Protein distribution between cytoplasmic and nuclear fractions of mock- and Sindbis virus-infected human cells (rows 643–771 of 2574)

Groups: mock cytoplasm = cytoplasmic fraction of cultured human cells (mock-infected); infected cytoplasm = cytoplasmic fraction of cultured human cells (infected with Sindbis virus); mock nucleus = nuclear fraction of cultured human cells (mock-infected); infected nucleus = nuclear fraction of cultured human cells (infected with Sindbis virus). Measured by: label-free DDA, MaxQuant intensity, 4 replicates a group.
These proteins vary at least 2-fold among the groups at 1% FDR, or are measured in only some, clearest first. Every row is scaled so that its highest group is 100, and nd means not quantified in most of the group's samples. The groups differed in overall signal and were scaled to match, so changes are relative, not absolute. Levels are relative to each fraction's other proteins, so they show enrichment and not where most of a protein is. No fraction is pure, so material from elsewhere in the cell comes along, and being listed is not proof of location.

  MYO1C [mock cytoplasm = 5, infected cytoplasm = 7, mock nucleus = 100, infected nucleus = 75]
  SMC3 [mock cytoplasm = 14, infected cytoplasm = 13, mock nucleus = 100, infected nucleus = 81]
  PFAS [mock cytoplasm = 91, infected cytoplasm = 100, mock nucleus = 7, infected nucleus = 4]
  CARM1 [mock cytoplasm = 86, infected cytoplasm = 100, mock nucleus = 3, infected nucleus = 6]
  CA2 [mock cytoplasm = 98, infected cytoplasm = 100, mock nucleus = 5, infected nucleus = 3]
  CNDP2 [mock cytoplasm = 73, infected cytoplasm = 100, mock nucleus = 6, infected nucleus = 3]
  GATD3 [mock cytoplasm = 100, infected cytoplasm = 91, mock nucleus = 16, infected nucleus = 7]
  TXNL1 [mock cytoplasm = 94, infected cytoplasm = 100, mock nucleus = 5, infected nucleus = 7]
  APRT [mock cytoplasm = 96, infected cytoplasm = 100, mock nucleus = 12, infected nucleus = 9]
  MAZ [mock cytoplasm = 12, infected cytoplasm = 5, mock nucleus = 84, infected nucleus = 100]
  RFTN1 [mock cytoplasm = 7, infected cytoplasm = 7, mock nucleus = 100, infected nucleus = 97]
  LASP1 [mock cytoplasm = 100, infected cytoplasm = 84, mock nucleus = 11, infected nucleus = 4]
  BACC1 [mock cytoplasm = 6, infected cytoplasm = 5, mock nucleus = 91, infected nucleus = 100]
  MYG1 [mock cytoplasm = 77, infected cytoplasm = 100, mock nucleus = 4, infected nucleus = 7]
  FANCD2 [mock cytoplasm = 18, infected cytoplasm = 6, mock nucleus = 51, infected nucleus = 100]
  TARDBP [mock cytoplasm = 11, infected cytoplasm = 13, mock nucleus = 100, infected nucleus = 81]
  OTUB1 [mock cytoplasm = 86, infected cytoplasm = 100, mock nucleus = 4, infected nucleus = 6]
  RANBP3 [mock cytoplasm = 88, infected cytoplasm = 100, mock nucleus = 3, infected nucleus = 6]
  PLCG1 [mock cytoplasm = 69, infected cytoplasm = 100, mock nucleus = 9, infected nucleus = 2]
  GNB1 [mock cytoplasm = 10, infected cytoplasm = 7, mock nucleus = 95, infected nucleus = 100]
  FXR2 [mock cytoplasm = 7, infected cytoplasm = 8, mock nucleus = 49, infected nucleus = 100]
  BLMH [mock cytoplasm = 77, infected cytoplasm = 100, mock nucleus = 10, infected nucleus = 4]
  PPIL2 [mock cytoplasm = 6, infected cytoplasm = 2, mock nucleus = 100, infected nucleus = 26]
  UROD [mock cytoplasm = 100, infected cytoplasm = 95, mock nucleus = 5, infected nucleus = 9]
  GLS [mock cytoplasm = 100, infected cytoplasm = 91, mock nucleus = 4, infected nucleus = 5]
  GALK1 [mock cytoplasm = 98, infected cytoplasm = 100, mock nucleus = nd, infected nucleus = 4]
  NAPA [mock cytoplasm = 100, infected cytoplasm = 96, mock nucleus = 4, infected nucleus = 14]
  CUL2 [mock cytoplasm = 73, infected cytoplasm = 100, mock nucleus = 16, infected nucleus = 3]
  GLRX3 [mock cytoplasm = 99, infected cytoplasm = 100, mock nucleus = 8, infected nucleus = 4]
  NFYA [mock cytoplasm = 8, infected cytoplasm = 4, mock nucleus = 62, infected nucleus = 100]
  EXOSC8 [mock cytoplasm = 5, infected cytoplasm = 6, mock nucleus = 100, infected nucleus = 51]
  DHX15 [mock cytoplasm = 13, infected cytoplasm = 18, mock nucleus = 96, infected nucleus = 100]
  EIF2B5 [mock cytoplasm = 74, infected cytoplasm = 100, mock nucleus = <1, infected nucleus = 57]
  STAM [mock cytoplasm = 75, infected cytoplasm = 100, mock nucleus = 11, infected nucleus = 5]
  MTA3 [mock cytoplasm = 14, infected cytoplasm = 6, mock nucleus = 100, infected nucleus = 73]
  CAT [mock cytoplasm = 100, infected cytoplasm = 88, mock nucleus = 2, infected nucleus = 7]
  GSR [mock cytoplasm = 67, infected cytoplasm = 100, mock nucleus = 4, infected nucleus = 6]
  TFIP11 [mock cytoplasm = 6, infected cytoplasm = 6, mock nucleus = 83, infected nucleus = 100]
  EXOC6 [mock cytoplasm = 4, infected cytoplasm = 3, mock nucleus = 100, infected nucleus = nd]
  NCL [mock cytoplasm = 12, infected cytoplasm = 19, mock nucleus = 100, infected nucleus = 69]
  RBM42 [mock cytoplasm = 15, infected cytoplasm = 5, mock nucleus = 100, infected nucleus = 57]
  TPM4 [mock cytoplasm = 91, infected cytoplasm = 100, mock nucleus = 16, infected nucleus = 9]
  SF3B6 [mock cytoplasm = 6, infected cytoplasm = 9, mock nucleus = 100, infected nucleus = 63]
  BAG2 [mock cytoplasm = 9, infected cytoplasm = 10, mock nucleus = 21, infected nucleus = 100]
  UTP25 [mock cytoplasm = 7, infected cytoplasm = 12, mock nucleus = 100, infected nucleus = 74]
  SCO1 [mock cytoplasm = 100, infected cytoplasm = 56, mock nucleus = 3, infected nucleus = 18]
  BRD1 [mock cytoplasm = 2, infected cytoplasm = nd, mock nucleus = 100, infected nucleus = 67]
  NUFIP2 [mock cytoplasm = 10, infected cytoplasm = 12, mock nucleus = 24, infected nucleus = 100]
  DRG2 [mock cytoplasm = 96, infected cytoplasm = 100, mock nucleus = 7, infected nucleus = 5]
  POLR2A [mock cytoplasm = 3, infected cytoplasm = nd, mock nucleus = 100, infected nucleus = 5]
  SUCLA2 [mock cytoplasm = 71, infected cytoplasm = 100, mock nucleus = 4, infected nucleus = 3]
  TCERG1 [mock cytoplasm = 6, infected cytoplasm = 10, mock nucleus = 100, infected nucleus = 83]
  SEPTIN2 [mock cytoplasm = 100, infected cytoplasm = 97, mock nucleus = 16, infected nucleus = 6]
  NUP43 [mock cytoplasm = 8, infected cytoplasm = 4, mock nucleus = 75, infected nucleus = 100]
  SMC5 [mock cytoplasm = nd, infected cytoplasm = 1, mock nucleus = 100, infected nucleus = 79]
  FASN [mock cytoplasm = 87, infected cytoplasm = 100, mock nucleus = 11, infected nucleus = 7]
  TP53BP1 [mock cytoplasm = 11, infected cytoplasm = 12, mock nucleus = 100, infected nucleus = 90]
  PSMB5 [mock cytoplasm = 94, infected cytoplasm = 100, mock nucleus = 14, infected nucleus = 8]
  FANCI [mock cytoplasm = 15, infected cytoplasm = 7, mock nucleus = 34, infected nucleus = 100]
  PGAM1 [mock cytoplasm = 87, infected cytoplasm = 100, mock nucleus = 11, infected nucleus = 10]
  AKAP12 [mock cytoplasm = 100, infected cytoplasm = 99, mock nucleus = 5, infected nucleus = 8]
  DYNC1I2 [mock cytoplasm = 100, infected cytoplasm = 67, mock nucleus = 8, infected nucleus = 4]
  CPNE8 [mock cytoplasm = 3, infected cytoplasm = nd, mock nucleus = 100, infected nucleus = 55]
  PIK3R2/PIK3R1/PIK3R3 [mock cytoplasm = 16, infected cytoplasm = 3, mock nucleus = 100, infected nucleus = 87]
  GSTK1 [mock cytoplasm = 100, infected cytoplasm = 97, mock nucleus = nd, infected nucleus = 3]
  SPART [mock cytoplasm = 100, infected cytoplasm = 82, mock nucleus = 5, infected nucleus = 4]
  SNX2 [mock cytoplasm = 100, infected cytoplasm = 98, mock nucleus = 3, infected nucleus = 5]
  PFKM [mock cytoplasm = 89, infected cytoplasm = 100, mock nucleus = 4, infected nucleus = 3]
  PQBP1 [mock cytoplasm = 10, infected cytoplasm = 12, mock nucleus = 100, infected nucleus = 47]
  PSMD4/PIPSL [mock cytoplasm = 89, infected cytoplasm = 100, mock nucleus = 3, infected nucleus = 11]
  OSGEP [mock cytoplasm = 70, infected cytoplasm = 100, mock nucleus = 3, infected nucleus = nd]
  MDH1 [mock cytoplasm = 88, infected cytoplasm = 100, mock nucleus = 7, infected nucleus = 6]
  CCDC6 [mock cytoplasm = 100, infected cytoplasm = 83, mock nucleus = 4, infected nucleus = 5]
  ADISSP [mock cytoplasm = 96, infected cytoplasm = 100, mock nucleus = 7, infected nucleus = 7]
  KYAT3 [mock cytoplasm = 91, infected cytoplasm = 100, mock nucleus = 6, infected nucleus = 46]
  PFDN1 [mock cytoplasm = 100, infected cytoplasm = 96, mock nucleus = 11, infected nucleus = 6]
  AARS1 [mock cytoplasm = 93, infected cytoplasm = 100, mock nucleus = 9, infected nucleus = 7]
  INTS11 [mock cytoplasm = 1, infected cytoplasm = 1, mock nucleus = 100, infected nucleus = 44]
  NTMT1 [mock cytoplasm = 82, infected cytoplasm = 100, mock nucleus = 39, infected nucleus = 2]
  SNRPE [mock cytoplasm = 7, infected cytoplasm = 7, mock nucleus = 100, infected nucleus = 92]
  CDC42BPG [mock cytoplasm = <1, infected cytoplasm = 1, mock nucleus = 12, infected nucleus = 100]
  NCAPG [mock cytoplasm = 81, infected cytoplasm = 100, mock nucleus = 15, infected nucleus = 3]
  NHERF1 [mock cytoplasm = 100, infected cytoplasm = 100, mock nucleus = 8, infected nucleus = 7]
  PRRC1 [mock cytoplasm = 62, infected cytoplasm = 100, mock nucleus = nd, infected nucleus = 5]
  FAM120A [mock cytoplasm = 8, infected cytoplasm = 11, mock nucleus = 58, infected nucleus = 100]
  PPT1 [mock cytoplasm = 100, infected cytoplasm = 93, mock nucleus = 5, infected nucleus = nd]
  DHX30 [mock cytoplasm = 11, infected cytoplasm = 12, mock nucleus = 100, infected nucleus = 76]
  ETFA [mock cytoplasm = 100, infected cytoplasm = 93, mock nucleus = 11, infected nucleus = 11]
  STAT1 [mock cytoplasm = 93, infected cytoplasm = 100, mock nucleus = 4, infected nucleus = nd]
  UBLCP1 [mock cytoplasm = 87, infected cytoplasm = 100, mock nucleus = 8, infected nucleus = 6]
  POLR2G [mock cytoplasm = 6, infected cytoplasm = 4, mock nucleus = 100, infected nucleus = 8]
  MSI2 [mock cytoplasm = 8, infected cytoplasm = 13, mock nucleus = 89, infected nucleus = 100]
  SHTN1 [mock cytoplasm = 91, infected cytoplasm = 100, mock nucleus = 11, infected nucleus = 4]
  PPA1 [mock cytoplasm = 83, infected cytoplasm = 100, mock nucleus = 8, infected nucleus = 9]
  RSF1 [mock cytoplasm = nd, infected cytoplasm = 4, mock nucleus = 100, infected nucleus = 59]
  IWS1 [mock cytoplasm = 5, infected cytoplasm = 11, mock nucleus = 100, infected nucleus = 25]
  POLR2L [mock cytoplasm = 8, infected cytoplasm = 3, mock nucleus = 100, infected nucleus = 29]
  CDK11B [mock cytoplasm = 8, infected cytoplasm = 11, mock nucleus = 100, infected nucleus = 75]
  NSFL1C [mock cytoplasm = 87, infected cytoplasm = 100, mock nucleus = 5, infected nucleus = 3]
  TRMT1 [mock cytoplasm = 90, infected cytoplasm = 100, mock nucleus = nd, infected nucleus = 3]
  DNM1L [mock cytoplasm = 72, infected cytoplasm = 100, mock nucleus = 5, infected nucleus = 3]
  GEMIN5 [mock cytoplasm = 13, infected cytoplasm = 10, mock nucleus = 15, infected nucleus = 100]
  USP36 [mock cytoplasm = 2, infected cytoplasm = nd, mock nucleus = 100, infected nucleus = 89]
  ALDH7A1 [mock cytoplasm = 100, infected cytoplasm = 98, mock nucleus = 9, infected nucleus = 7]
  CAPNS1 [mock cytoplasm = 100, infected cytoplasm = 89, mock nucleus = 12, infected nucleus = 8]
  PREP [mock cytoplasm = 66, infected cytoplasm = 100, mock nucleus = 4, infected nucleus = 3]
  PSMA7 [mock cytoplasm = 89, infected cytoplasm = 100, mock nucleus = 12, infected nucleus = 10]
  ATAD2 [mock cytoplasm = nd, infected cytoplasm = nd, mock nucleus = 100, infected nucleus = 4]
  MTF2 [mock cytoplasm = nd, infected cytoplasm = 6, mock nucleus = 95, infected nucleus = 100]
  PCYT2 [mock cytoplasm = 9, infected cytoplasm = 6, mock nucleus = 100, infected nucleus = 85]
  TRIP13 [mock cytoplasm = 79, infected cytoplasm = 100, mock nucleus = 8, infected nucleus = 7]
  PLIN3 [mock cytoplasm = 100, infected cytoplasm = 96, mock nucleus = 3, infected nucleus = nd]
  CHRAC1 [mock cytoplasm = 8, infected cytoplasm = 8, mock nucleus = 71, infected nucleus = 100]
  SEPHS1 [mock cytoplasm = 89, infected cytoplasm = 100, mock nucleus = 8, infected nucleus = 17]
  NUDC [mock cytoplasm = 86, infected cytoplasm = 100, mock nucleus = 10, infected nucleus = 8]
  SUPT6H [mock cytoplasm = 11, infected cytoplasm = 15, mock nucleus = 100, infected nucleus = 11]
  MAT2B [mock cytoplasm = 80, infected cytoplasm = 100, mock nucleus = 7, infected nucleus = nd]
  RBPJ [mock cytoplasm = 3, infected cytoplasm = 5, mock nucleus = 71, infected nucleus = 100]
  CPOX [mock cytoplasm = 100, infected cytoplasm = 87, mock nucleus = 4, infected nucleus = 10]
  UBA6 [mock cytoplasm = 84, infected cytoplasm = 100, mock nucleus = 7, infected nucleus = 2]
  NFYC [mock cytoplasm = 5, infected cytoplasm = 7, mock nucleus = 75, infected nucleus = 100]
  NHLRC2 [mock cytoplasm = 65, infected cytoplasm = 100, mock nucleus = 2, infected nucleus = 26]
  PTBP2 [mock cytoplasm = 3, infected cytoplasm = 6, mock nucleus = 100, infected nucleus = 43]
  MED4 [mock cytoplasm = 5, infected cytoplasm = 5, mock nucleus = 100, infected nucleus = 14]
  TBC1D15 [mock cytoplasm = 84, infected cytoplasm = 100, mock nucleus = 7, infected nucleus = 9]
  CLIC4 [mock cytoplasm = 81, infected cytoplasm = 100, mock nucleus = 7, infected nucleus = 12]
  POLR2C [mock cytoplasm = 12, infected cytoplasm = 7, mock nucleus = 100, infected nucleus = 5]
  ALDH1A2 [mock cytoplasm = 97, infected cytoplasm = 100, mock nucleus = 6, infected nucleus = 3]
  PBX2 [mock cytoplasm = 8, infected cytoplasm = 4, mock nucleus = 100, infected nucleus = 77]